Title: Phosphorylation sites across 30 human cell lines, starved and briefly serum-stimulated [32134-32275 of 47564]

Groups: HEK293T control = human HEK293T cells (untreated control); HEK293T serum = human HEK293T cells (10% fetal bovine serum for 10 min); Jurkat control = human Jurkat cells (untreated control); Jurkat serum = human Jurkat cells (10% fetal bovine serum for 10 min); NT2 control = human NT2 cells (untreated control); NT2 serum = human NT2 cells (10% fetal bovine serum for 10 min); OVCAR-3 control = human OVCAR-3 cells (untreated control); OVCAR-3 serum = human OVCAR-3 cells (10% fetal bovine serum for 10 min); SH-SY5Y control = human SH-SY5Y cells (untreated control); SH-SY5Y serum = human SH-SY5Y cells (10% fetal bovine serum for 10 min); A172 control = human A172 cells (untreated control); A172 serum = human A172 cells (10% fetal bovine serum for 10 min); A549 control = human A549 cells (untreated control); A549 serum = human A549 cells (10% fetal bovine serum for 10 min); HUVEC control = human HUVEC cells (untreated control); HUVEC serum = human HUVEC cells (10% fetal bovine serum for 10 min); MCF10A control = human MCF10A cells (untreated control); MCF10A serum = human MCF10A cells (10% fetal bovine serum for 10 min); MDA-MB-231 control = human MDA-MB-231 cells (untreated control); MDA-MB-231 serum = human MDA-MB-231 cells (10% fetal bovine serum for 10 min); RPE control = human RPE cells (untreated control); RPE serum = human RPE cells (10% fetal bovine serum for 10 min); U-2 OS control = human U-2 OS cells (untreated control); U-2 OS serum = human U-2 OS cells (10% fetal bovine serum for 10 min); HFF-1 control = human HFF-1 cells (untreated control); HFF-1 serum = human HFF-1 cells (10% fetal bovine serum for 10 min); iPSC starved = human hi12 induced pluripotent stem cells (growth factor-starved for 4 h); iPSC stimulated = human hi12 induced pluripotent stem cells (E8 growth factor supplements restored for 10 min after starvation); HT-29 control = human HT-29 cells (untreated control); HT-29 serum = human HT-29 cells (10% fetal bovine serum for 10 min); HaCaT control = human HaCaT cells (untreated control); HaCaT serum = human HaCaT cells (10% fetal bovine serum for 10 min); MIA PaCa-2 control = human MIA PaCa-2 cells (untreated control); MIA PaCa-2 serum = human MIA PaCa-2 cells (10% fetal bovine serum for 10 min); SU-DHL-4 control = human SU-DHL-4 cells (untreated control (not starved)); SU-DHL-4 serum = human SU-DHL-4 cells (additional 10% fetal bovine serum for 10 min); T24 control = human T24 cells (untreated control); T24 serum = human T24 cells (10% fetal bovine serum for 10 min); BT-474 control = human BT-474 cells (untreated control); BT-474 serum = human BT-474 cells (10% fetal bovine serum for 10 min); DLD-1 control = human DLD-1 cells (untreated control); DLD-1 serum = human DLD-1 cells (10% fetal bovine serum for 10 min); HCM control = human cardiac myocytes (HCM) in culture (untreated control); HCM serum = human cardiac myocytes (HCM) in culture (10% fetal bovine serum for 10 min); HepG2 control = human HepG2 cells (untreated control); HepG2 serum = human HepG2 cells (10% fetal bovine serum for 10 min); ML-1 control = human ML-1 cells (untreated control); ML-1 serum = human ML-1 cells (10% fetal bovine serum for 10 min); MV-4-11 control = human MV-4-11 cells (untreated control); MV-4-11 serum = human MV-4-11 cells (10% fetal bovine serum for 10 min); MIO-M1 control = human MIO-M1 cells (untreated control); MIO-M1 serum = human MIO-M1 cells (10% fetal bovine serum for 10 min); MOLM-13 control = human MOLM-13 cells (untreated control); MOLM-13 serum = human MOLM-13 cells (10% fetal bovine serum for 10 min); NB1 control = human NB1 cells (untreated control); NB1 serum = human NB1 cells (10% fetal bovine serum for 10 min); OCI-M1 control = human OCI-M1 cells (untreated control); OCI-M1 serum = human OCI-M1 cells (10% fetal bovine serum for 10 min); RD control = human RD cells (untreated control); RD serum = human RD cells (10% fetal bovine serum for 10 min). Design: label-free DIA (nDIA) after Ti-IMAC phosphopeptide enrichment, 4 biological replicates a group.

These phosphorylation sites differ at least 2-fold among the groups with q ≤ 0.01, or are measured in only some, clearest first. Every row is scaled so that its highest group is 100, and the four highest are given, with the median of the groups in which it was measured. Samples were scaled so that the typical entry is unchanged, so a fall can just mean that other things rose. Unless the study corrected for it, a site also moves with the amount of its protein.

U2AF2 T119 – Splicing factor U2AF 65 kDa subunit [P26368]	A549 control (100), HT-29 control (89), iPSC starved (87), T24 control (75), median of 16 (20)
SMPD4 S248 – Sphingomyelin phosphodiesterase 4 [Q9NXE4]	iPSC stimulated (100), iPSC starved (63), MCF10A serum (25), DLD-1 control (20), median of 6 (20)
ERC2 T563 – ERC protein 2 [O15083]	HUVEC control (100), HUVEC serum (<1)
CRYBG3 T1895 – Very large A-kinase anchor protein [Q68DQ2]	NB1 serum (100), NB1 control (87), U-2 OS control (66), MIO-M1 control (35), median of 12 (17)
MYCT1 S138 – Myc target protein 1 [Q8N699]	HUVEC control (100), HUVEC serum (66), HCM control (15), HCM serum (3)
LYST T214 – Lysosomal-trafficking regulator [Q99698]	MOLM-13 control (100), MOLM-13 serum (81), MV-4-11 serum (72), MV-4-11 control (53), median of 6 (53)
KRT4 S68 – Keratin, type II cytoskeletal 4 [P19013]	HaCaT control (100), HaCaT serum (95), OVCAR-3 control (8), OVCAR-3 serum (1)
LPIN2 T323 – Phosphatidate phosphatase LPIN2 [Q92539]	T24 control (100), T24 serum (44), SH-SY5Y serum (23), SH-SY5Y control (14), median of 6 (14)
RIMS1 S578 – Regulating synaptic membrane exocytosis protein 1 [Q86UR5]	OVCAR-3 control (100), OVCAR-3 serum (94), T24 control (34), T24 serum (28), median of 6 (28)
KIF18A S674 – Kinesin-like protein KIF18A [Q8NI77]	RD control (100), RD serum (90), MDA-MB-231 serum (84), MDA-MB-231 control (64), median of 44 (34)
SETD1A S1220 – Histone-lysine N-methyltransferase SETD1A [O15047]	A549 control (100), A549 serum (72), MV-4-11 control (2), MV-4-11 serum (1)
ZBTB3 S228 – Zinc finger and BTB domain-containing protein 3 [Q9H5J0]	iPSC stimulated (100), iPSC starved (81), A172 serum (5), A172 control (<1)
TFG T158 – Protein TFG [Q92734]	NB1 control (100), HFF-1 control (51), RD control (36), RD serum (33), median of 10 (19)
MX1 S35 – Interferon-induced GTP-binding protein Mx1 [P20591]	ML-1 control (100), ML-1 serum (100), HT-29 serum (5), HT-29 control (3)
MTCL2 S1436 – Microtubule cross-linking factor 2 [O94964]	RD serum (100), MIO-M1 control (66), RD control (57), OVCAR-3 control (54), median of 12 (40)
RPAP2 S426 – Putative RNA polymerase II subunit B1 CTD phosphatase RPAP2 [Q8IXW5]	HT-29 control (100), HaCaT control (72), HT-29 serum (60), RD control (14), median of 8 (12)
SULT1A1 S288 – Sulfotransferase 1A1 [P50225]	HepG2 control (100), HepG2 serum (85), ML-1 control (23), ML-1 serum (6), median of 8 (5)
MCM5 T385 – DNA replication licensing factor MCM5 [P33992]	MOLM-13 serum (100), MOLM-13 control (80), SU-DHL-4 serum (11), SU-DHL-4 control (2)
SENP6 S224 – Sentrin-specific protease 6 [Q9GZR1]	RPE serum (100), SU-DHL-4 control (90), Jurkat serum (87), MDA-MB-231 control (76), median of 44 (22)
ARHGAP24 T510 – Rho GTPase-activating protein 24 [Q8N264]	MIO-M1 control (100), HUVEC control (73), HUVEC serum (59), MIO-M1 serum (41), median of 8 (31)
CPAP S556 – Centrosomal P4.1-associated protein [Q9HC77]	SH-SY5Y control (100), MDA-MB-231 control (91), NT2 serum (74), NB1 control (65), median of 30 (38)
YKT6 S172 – Synaptobrevin homolog YKT6 [O15498]	A172 serum (100), A172 control (94), MIA PaCa-2 control (35), HepG2 serum (32), median of 12 (27)
YARS1 S436 – Tyrosine--tRNA ligase, cytoplasmic [P54577]	Jurkat serum (100), Jurkat control (52), SU-DHL-4 control (16), SU-DHL-4 serum (13), median of 6 (13)
PNISR S211 – Arginine/serine-rich protein PNISR [Q8TF01]	NT2 control (100), HepG2 serum (94), HepG2 control (89), HT-29 control (82), median of 60 (55)
GPNMB S531 – Transmembrane glycoprotein NMB [Q14956]	MIO-M1 control (100), OVCAR-3 control (70), OVCAR-3 serum (62), MIO-M1 serum (50), median of 10 (11)
ATN1 S355 – Atrophin-1 [P54259]	BT-474 serum (100), BT-474 control (94), A549 control (11), HCM control (4), median of 6 (4)
WNK1 T1244 – Serine/threonine-protein kinase WNK1 [Q9H4A3]	MCF10A serum (100), MCF10A control (<1)
RBM14 S242 – RNA-binding protein 14 [Q96PK6]	MOLM-13 serum (100), MOLM-13 control (55), HepG2 serum (28), ML-1 serum (28), median of 20 (16)
CDC7 Y508 – Cell division cycle 7-related protein kinase [O00311]	SU-DHL-4 control (100), SH-SY5Y control (24), SU-DHL-4 serum (16), RD control (15), median of 18 (12)
GSTP1 S47 – Glutathione S-transferase P [P09211]	MV-4-11 serum (100), MV-4-11 control (89), MCF10A serum (30), SU-DHL-4 control (9), median of 6 (9)
ZC3H6 S188 – Zinc finger CCCH domain-containing protein 6 [P61129]	MV-4-11 control (100), MV-4-11 serum (90), Jurkat control (14), HCM control (14), median of 6 (14)
SNTA1 S201 – Alpha-1-syntrophin [Q13424]	A172 control (100), HEK293T control (79), HEK293T serum (59), A172 serum (38), median of 6 (38)
WEE1 S150 – Wee1-like protein kinase [P30291]	SU-DHL-4 control (100), T24 control (62), SU-DHL-4 serum (50), HaCaT control (33), median of 10 (19)
DOCK9 S1240 – Dedicator of cytokinesis protein 9 [Q9BZ29]	HT-29 control (100), HT-29 serum (97), NB1 control (49), ML-1 control (32), median of 8 (30)
NHS S418 – Actin remodeling regulator NHS [Q6T4R5]	DLD-1 control (100), DLD-1 serum (78), MDA-MB-231 control (73), U-2 OS serum (72), median of 18 (12)
FASN S1081 – Fatty acid synthase [P49327]	OCI-M1 control (100), OCI-M1 serum (79), Jurkat control (2), Jurkat serum (1)
RPL4 T23 – Large ribosomal subunit protein uL4 [P36578]	MOLM-13 serum (100), MOLM-13 control (86), ML-1 control (33), ML-1 serum (16), median of 14 (6)
EPB41L1 S703 – Band 4.1-like protein 1 [Q9H4G0]	HaCaT control (100), HaCaT serum (91), BT-474 control (9), BT-474 serum (1)
DIAPH1 S861 – Protein diaphanous homolog 1 [O60610]	SU-DHL-4 serum (100), SU-DHL-4 control (86), OCI-M1 serum (76), OCI-M1 control (70), median of 12 (12)
IQGAP1 T582 – Ras GTPase-activating-like protein IQGAP1 [P46940]	DLD-1 control (100), DLD-1 serum (96), A172 serum (21), A172 control (20), median of 8 (15)
ZMYM3 S960 – Zinc finger MYM-type protein 3 [Q14202]	OCI-M1 control (100), U-2 OS serum (96), MOLM-13 control (93), MOLM-13 serum (90), median of 14 (38)
MDC1 S1095 – Mediator of DNA damage checkpoint protein 1 [Q14676]	U-2 OS serum (100), U-2 OS control (30), BT-474 serum (21), OCI-M1 serum (16), median of 16 (6)
ATXN3 S260 – Ataxin-3 [P54252]	NB1 control (100), MV-4-11 control (87), MCF10A control (84), HFF-1 control (82), median of 24 (24)
CEP63 S278 – Centrosomal protein of 63 kDa [Q96MT8]	NT2 control (100), Jurkat serum (60), MIO-M1 serum (58), Jurkat control (43), median of 20 (15)
MCM3 S253 – DNA replication licensing factor MCM3 [P25205]	MOLM-13 serum (100), MOLM-13 control (91), SU-DHL-4 control (35), OCI-M1 serum (31), median of 8 (31)
NXF1 S251 – Nuclear RNA export factor 1 [Q9UBU9]	HepG2 control (100), SU-DHL-4 serum (96), HepG2 serum (96), RD serum (85), median of 40 (35)
EPB41L1 T30 – Band 4.1-like protein 1 [Q9H4G0]	MCF10A serum (100), HaCaT serum (78), A549 control (60), BT-474 serum (57), median of 12 (25)
ESCO1 S288 – N-acetyltransferase ESCO1 [Q5FWF5]	Jurkat serum (100), SU-DHL-4 serum (66), Jurkat control (60), SU-DHL-4 control (48), median of 22 (16)
PTPN6 T92 – Tyrosine-protein phosphatase non-receptor type 6 [P29350]	MOLM-13 serum (100), MOLM-13 control (69), MV-4-11 serum (2), MV-4-11 control (<1)
ASXL1 S501 – Polycomb group protein ASXL1 [Q8IXJ9]	OCI-M1 serum (100), OCI-M1 control (80), T24 serum (3), T24 control (<1)
SRCIN1 S842 – SRC kinase signaling inhibitor 1 [Q9C0H9]	HepG2 serum (100), HT-29 serum (57), NT2 control (42), HT-29 control (29), median of 10 (14)
SDK2 Y2151 – Protein sidekick-2 [Q58EX2]	HEK293T serum (100), A549 control (70), U-2 OS control (67), HEK293T control (60), median of 10 (32)
RBM10 T886 – RNA-binding protein 10 [P98175]	MV-4-11 control (100), ML-1 control (81), MV-4-11 serum (56), ML-1 serum (54), median of 18 (26)
KIF18B S579 – Kinesin-like protein KIF18B [Q86Y91]	DLD-1 serum (100), U-2 OS serum (100), NB1 serum (95), RD serum (94), median of 24 (46)
CRYBG3 T991 – Very large A-kinase anchor protein [Q68DQ2]	MIO-M1 serum (100), NB1 serum (93), RD serum (86), RD control (75), median of 10 (33)
SYNPO2 S781 – Synaptopodin-2 [Q9UMS6]	RD serum (100), RD control (100), NB1 control (31), MOLM-13 control (10), median of 6 (10)
TCF19 S181 – Transcription factor 19 [Q9Y242]	T24 control (100), T24 serum (44), SU-DHL-4 control (33), SU-DHL-4 serum (29), median of 8 (27)
KRI1 S309 – Protein KRI1 homolog [Q8N9T8]	MIA PaCa-2 control (100), HEK293T control (68), HaCaT control (44), HaCaT serum (35), median of 14 (15)
ZNF142 S991 – Zinc finger protein 142 [P52746]	Jurkat serum (100), Jurkat control (90), BT-474 serum (84), HEK293T serum (62), median of 12 (38)
BPTF T1763 – Nucleosome-remodeling factor subunit BPTF [Q12830]	HepG2 serum (100), HT-29 serum (98), HepG2 control (87), BT-474 serum (68), median of 26 (48)
TRA2B T201 – Transformer-2 protein homolog beta [P62995]	HepG2 serum (100), HepG2 control (91), SU-DHL-4 control (81), MIA PaCa-2 serum (80), median of 60 (57)
RTN2 S108 – Reticulon-2 [O75298]	NB1 serum (100), NB1 control (94), SH-SY5Y control (11), RD control (7), median of 6 (7)
EIF4A2 S343 – Eukaryotic initiation factor 4A-II [Q14240]	OCI-M1 control (100), OCI-M1 serum (89), iPSC starved (46), MOLM-13 serum (39), median of 26 (22)
SORBS2 T290 – Sorbin and SH3 domain-containing protein 2 [O94875]	HepG2 control (100), HepG2 serum (88), RD control (10), RD serum (<1)
TNRC6B S1432 – Trinucleotide repeat-containing gene 6B protein [Q9UPQ9]	HFF-1 control (100), RPE control (93), HFF-1 serum (80), RPE serum (70), median of 60 (40)
MN1 S1007 – Transcriptional activator MN1 [Q10571]	RPE serum (100), RPE control (60), U-2 OS serum (27), HFF-1 serum (25), median of 12 (12)
ZNF598 Y306 – E3 ubiquitin-protein ligase ZNF598 [Q86UK7]	SU-DHL-4 serum (100), SU-DHL-4 control (90), OVCAR-3 serum (42), OVCAR-3 control (9), median of 6 (9)
RBM17 Y214 – Splicing factor 45 [Q96I25]	A549 control (100), HEK293T serum (87), ML-1 serum (81), SU-DHL-4 control (81), median of 60 (42)
ZNF711 T221 – Zinc finger protein 711 [Q9Y462]	SH-SY5Y control (100), OCI-M1 serum (99), OCI-M1 control (96), NB1 control (94), median of 18 (51)
ACBD3 S316 – Golgi resident protein GCP60 [Q9H3P7]	HCM serum (100), ML-1 serum (80), NB1 serum (62), HCM control (61), median of 12 (14)
ARHGAP21 S703 – Rho GTPase-activating protein 21 [Q5T5U3]	HepG2 control (100), U-2 OS control (88), HaCaT control (88), DLD-1 serum (72), median of 16 (46)
GNG12 T58 – Guanine nucleotide-binding protein G(I)/G(S)/G(O) subunit gamma-12 [Q9UBI6]	RPE control (100), HUVEC serum (91), HCM control (83), HCM serum (59), median of 20 (23)
ARID5B S958 – AT-rich interactive domain-containing protein 5B [Q14865]	HFF-1 control (100), HFF-1 serum (83), HCM control (68), RPE serum (28), median of 24 (9)
PPIL4 S393 – Peptidyl-prolyl cis-trans isomerase-like 4 [Q8WUA2]	OCI-M1 serum (100), OCI-M1 control (90), U-2 OS serum (72), DLD-1 serum (63), median of 18 (19)
APC S2772 – Adenomatous polyposis coli protein [P25054]	HaCaT control (100), HaCaT serum (78), SH-SY5Y serum (53), U-2 OS control (50), median of 14 (29)
ZHX1 S648 – Zinc fingers and homeoboxes protein 1 [Q9UKY1]	HaCaT control (100), HaCaT serum (87), MIA PaCa-2 control (46), T24 serum (37), median of 18 (16)
KMT2A S2625 – Histone-lysine N-methyltransferase 2A [Q03164]	HEK293T control (100), HEK293T serum (96), NT2 control (86), DLD-1 serum (59), median of 14 (37)
TFAP2C S108 – Transcription factor AP-2 gamma [Q92754]	BT-474 serum (100), BT-474 control (61), NT2 serum (5), NT2 control (2)
IQGAP1 S451 – Ras GTPase-activating-like protein IQGAP1 [P46940]	MIA PaCa-2 control (100), A172 control (73), HaCaT control (68), A172 serum (48), median of 26 (15)
SRRM2 S398 – Serine/arginine repetitive matrix protein 2 [Q9UQ35]	MIA PaCa-2 control (100), MIA PaCa-2 serum (99), A172 serum (84), A172 control (80), median of 60 (53)
CRTC2 S393 – CREB-regulated transcription coactivator 2 [Q53ET0]	NB1 control (100), NB1 serum (91), MIO-M1 control (76), MIO-M1 serum (75), median of 10 (42)
RNF40 T557 – E3 ubiquitin-protein ligase BRE1B [O75150]	HaCaT serum (100), HaCaT control (79), SU-DHL-4 control (64), SU-DHL-4 serum (42), median of 18 (27)
FOXP1 S621 – Forkhead box protein P1 [Q9H334]	MOLM-13 serum (100), MV-4-11 control (96), MV-4-11 serum (94), MOLM-13 control (69), median of 18 (20)
MAP1B S2126 – Microtubule-associated protein 1B [P46821]	HCM serum (100), iPSC stimulated (7), RD serum (4), RD control (2), median of 6 (2)
SPCS2 S162 – Signal peptidase complex subunit 2 [Q15005]	RD serum (100), RD control (78), HCM serum (33), HCM control (22), median of 6 (22)
MORC4 Y527 – MORC family CW-type zinc finger protein 4 [Q8TE76]	A549 control (100), HaCaT serum (35), HaCaT control (16), T24 serum (14), median of 20 (6)
ANKRD17 S803 – Ankyrin repeat domain-containing protein 17 [O75179]	OCI-M1 control (100), HEK293T serum (41), DLD-1 control (38), BT-474 control (34), median of 18 (13)
BCL2L11 S104 – Bcl-2-like protein 11 [O43521]	HT-29 control (100), HT-29 serum (88), BT-474 serum (54), Jurkat control (21), median of 6 (21)
HMX2 T91 – Homeobox protein HMX2 [A2RU54]	MV-4-11 serum (100), MV-4-11 control (93), MOLM-13 control (10), MOLM-13 serum (9), median of 6 (9)
ACACA S48 – Acetyl-CoA carboxylase 1 [Q13085]	HT-29 control (100), HT-29 serum (81), ML-1 serum (36), ML-1 control (<1)
LBHD1 S27 – LBH domain-containing protein 1 [Q9BQE6]	MV-4-11 serum (100), Jurkat control (67), MIO-M1 serum (65), MV-4-11 control (51), median of 20 (28)
VAV1 S683 – Proto-oncogene vav [P15498]	MOLM-13 serum (100), MOLM-13 control (92), SU-DHL-4 control (65), SU-DHL-4 serum (44), median of 10 (20)
EVC S138 – EvC complex member EVC [P57679]	HFF-1 control (100), HFF-1 serum (62), HCM serum (30), HCM control (18), median of 6 (18)
RBM15 S873 – RNA-binding protein 15 [Q96T37]	U-2 OS serum (100), HepG2 serum (89), ML-1 serum (66), SH-SY5Y serum (62), median of 22 (34)
MPDZ S1578 – Multiple PDZ domain protein [O75970]	OVCAR-3 serum (100), iPSC stimulated (68), A172 control (52), iPSC starved (48), median of 16 (21)
EIF3G S42 – Eukaryotic translation initiation factor 3 subunit G [O75821]	MCF10A control (100), HEK293T serum (98), RPE control (90), HEK293T control (88), median of 60 (58)
LUZP1 S891 – Leucine zipper protein 1 [Q86V48]	NT2 serum (100), NT2 control (66), iPSC stimulated (6), T24 control (4), median of 6 (4)
WDR81 S116 – WD repeat-containing protein 81 [Q562E7]	MOLM-13 control (100), MOLM-13 serum (93), HepG2 serum (80), HepG2 control (67), median of 8 (26)
BTBD7 S998 – BTB/POZ domain-containing protein 7 [Q9P203]	MCF10A control (100), SH-SY5Y serum (93), BT-474 serum (81), HaCaT control (76), median of 60 (47)
ANKRD12 S1143 – Ankyrin repeat domain-containing protein 12 [Q6UB98]	HT-29 serum (100), OVCAR-3 serum (78), HT-29 control (63), HCM serum (56), median of 18 (29)
SP4 S610 – Transcription factor Sp4 [Q02446]	SH-SY5Y control (100), SH-SY5Y serum (75), Jurkat serum (67), iPSC stimulated (61), median of 12 (59)
IPO5 S20 – Importin-5 [O00410]	MDA-MB-231 serum (100), MDA-MB-231 control (88), iPSC stimulated (60), iPSC starved (49), median of 14 (32)
POU3F2 Y426 – POU domain, class 3, transcription factor 2 [P20265]	MIO-M1 control (100), SH-SY5Y control (81), SH-SY5Y serum (41), HEK293T serum (41), median of 8 (36)
AHNAK Y61 – Neuroblast differentiation-associated protein AHNAK [Q09666]	MCF10A serum (100), BT-474 control (70), BT-474 serum (30), A549 serum (5), median of 8 (4)
USP6NL S676 – USP6 N-terminal-like protein [Q92738]	SH-SY5Y control (100), OVCAR-3 control (57), OVCAR-3 serum (57), BT-474 control (53), median of 14 (19)
NUP160 S1157 – Nuclear pore complex protein Nup160 [Q12769]	MIA PaCa-2 serum (100), SU-DHL-4 control (92), HepG2 serum (92), MCF10A control (88), median of 60 (59)
AKAP11 S456 – A-kinase anchor protein 11 [Q9UKA4]	MIO-M1 control (100), MV-4-11 serum (97), MV-4-11 control (95), SU-DHL-4 serum (45), median of 10 (34)
USP43 T1101 – Ubiquitin carboxyl-terminal hydrolase 43 [Q70EL4]	MCF10A serum (100), MCF10A control (99), OVCAR-3 control (97), HaCaT control (90), median of 20 (21)
VIPAS39 S105 – Spermatogenesis-defective protein 39 homolog [Q9H9C1]	HUVEC control (100), HUVEC serum (76), MIA PaCa-2 serum (52), T24 serum (31), median of 10 (25)
UBR4 S1733 – E3 ubiquitin-protein ligase UBR4 [Q5T4S7]	MCF10A control (100), ML-1 control (54), OCI-M1 serum (52), A172 control (46), median of 18 (29)
MYT1 S716 – Myelin transcription factor 1 [Q01538]	SH-SY5Y serum (100), SH-SY5Y control (89), NB1 serum (4), NB1 control (3)
CYBA S153 – Cytochrome b-245 light chain [P13498]	SU-DHL-4 serum (100), SU-DHL-4 control (28), MIA PaCa-2 serum (1), MIA PaCa-2 control (1)
CCDC92 S209 – Coiled-coil domain-containing protein 92 [Q53HC0]	ML-1 serum (100), MCF10A serum (53), MCF10A control (4), ML-1 control (<1)
EP300 T865 – Histone acetyltransferase p300 [Q09472]	BT-474 serum (100), MV-4-11 control (83), MV-4-11 serum (82), BT-474 control (61), median of 20 (21)
MORC2 S861 – ATPase MORC2 [Q9Y6X9]	U-2 OS serum (100), U-2 OS control (<1)
SPAG9 S949 – C-Jun-amino-terminal kinase-interacting protein 4 [O60271]	MIA PaCa-2 control (100), MIA PaCa-2 serum (70), T24 control (67), HaCaT serum (56), median of 12 (26)
NCF4 S161 – Neutrophil cytosol factor 4 [Q15080]	SU-DHL-4 control (100), SU-DHL-4 serum (91), MV-4-11 control (68), MV-4-11 serum (57), median of 8 (38)
POLA1 T219 – DNA polymerase alpha catalytic subunit [P09884]	RPE serum (100), T24 serum (62), HEK293T control (56), T24 control (48), median of 22 (20)
XAF1 S216 – XIAP-associated factor 1 [Q6GPH4]	T24 control (100), HT-29 serum (78), HT-29 control (77), OCI-M1 control (60), median of 18 (36)
DST S7364 – Dystonin [Q03001]	HaCaT serum (100), HaCaT control (83), RD control (42), RD serum (29), median of 10 (6)
PPM1F S178 – Protein phosphatase 1F [P49593]	OCI-M1 serum (100), OCI-M1 control (54), Jurkat control (4), Jurkat serum (2)
ZNF408 S636 – Zinc finger protein 408 [Q9H9D4]	HaCaT control (100), MV-4-11 control (99), Jurkat serum (80), NT2 control (73), median of 32 (24)
CSTF3 S2 – Cleavage stimulation factor subunit 3 [Q12996]	SU-DHL-4 serum (100), MOLM-13 control (98), MOLM-13 serum (95), SU-DHL-4 control (86), median of 28 (45)
ERBIN S841 – Erbin [Q96RT1]	MCF10A serum (100), MIO-M1 control (49), MIO-M1 serum (44), MCF10A control (34), median of 14 (16)
SRRM2 S1857 – Serine/arginine repetitive matrix protein 2 [Q9UQ35]	SU-DHL-4 control (100), HepG2 serum (95), RPE control (93), HepG2 control (90), median of 60 (59)
DOP1B S555 – Protein DOP1B [Q9Y3R5]	MV-4-11 control (100), MOLM-13 serum (80), MOLM-13 control (55), MV-4-11 serum (36), median of 10 (11)
NHSL2 T950 – NHS-like protein 2 [Q5HYW2]	ML-1 serum (100), HCM serum (50), HCM control (4), ML-1 control (<1)
PABIR2 S25 – PABIR family member 2 [Q7Z309]	NB1 control (100), DLD-1 control (97), HaCaT control (87), T24 control (83), median of 60 (42)
C1QBP T142 – Complement component 1 Q subcomponent-binding protein, mitochondrial [Q07021]	MIA PaCa-2 control (100), MIA PaCa-2 serum (99), MDA-MB-231 serum (46), RD serum (20), median of 12 (8)
RIN3 S523 – Ras and Rab interactor 3 [Q8TB24]	MOLM-13 control (100), MOLM-13 serum (<1)
ABRAXAS1 Y57 – BRCA1-A complex subunit Abraxas 1 [Q6UWZ7]	iPSC starved (100), U-2 OS serum (99), Jurkat serum (75), U-2 OS control (65), median of 24 (19)
KRT5 T371 – Keratin, type II cytoskeletal 5 [P13647]	HaCaT control (100), HaCaT serum (88), MCF10A control (1), MCF10A serum (<1)
FLNB S81 – Filamin-B [O75369]	HUVEC serum (100), MCF10A serum (63), MCF10A control (24), HUVEC control (20), median of 16 (11)
ATP2B3 S8 – Plasma membrane calcium-transporting ATPase 3 [Q16720]	NB1 serum (100), NB1 control (95), SH-SY5Y control (11), SH-SY5Y serum (8)
ZNF397 S238 – Zinc finger protein 397 [Q8NF99]	BT-474 serum (100), MV-4-11 control (72), MV-4-11 serum (71), BT-474 control (68), median of 10 (53)
BBS9 S886 – Protein PTHB1 [Q3SYG4]	RPE control (100), SH-SY5Y serum (100), HCM control (92), HCM serum (58), median of 20 (20)
CREBBP S124 – CREB-binding protein [Q92793]	NT2 control (100), T24 control (99), HaCaT serum (85), SU-DHL-4 control (84), median of 20 (42)
CDK18 S16 – Cyclin-dependent kinase 18 [Q07002]	A172 control (100), A172 serum (100), HT-29 control (72), ML-1 serum (45), median of 12 (34)
AHNAK2 S4311 – Protein AHNAK2 [Q8IVF2]	A172 serum (100), A172 control (82), MDA-MB-231 serum (3), MDA-MB-231 control (2)
TNS1 S817 – Tensin-1 [Q9HBL0]	HFF-1 serum (100), HUVEC serum (52), HFF-1 control (46), HUVEC control (40), median of 10 (34)
PRPSAP1 S154 – Phosphoribosyl pyrophosphate synthase-associated protein 1 [Q14558]	HepG2 serum (100), HepG2 control (81), NB1 serum (55), NB1 control (<1)
RSRC1 S237 – Serine/Arginine-related protein 53 [Q96IZ7]	iPSC stimulated (100), SU-DHL-4 serum (73), T24 control (61), MIA PaCa-2 serum (60), median of 42 (25)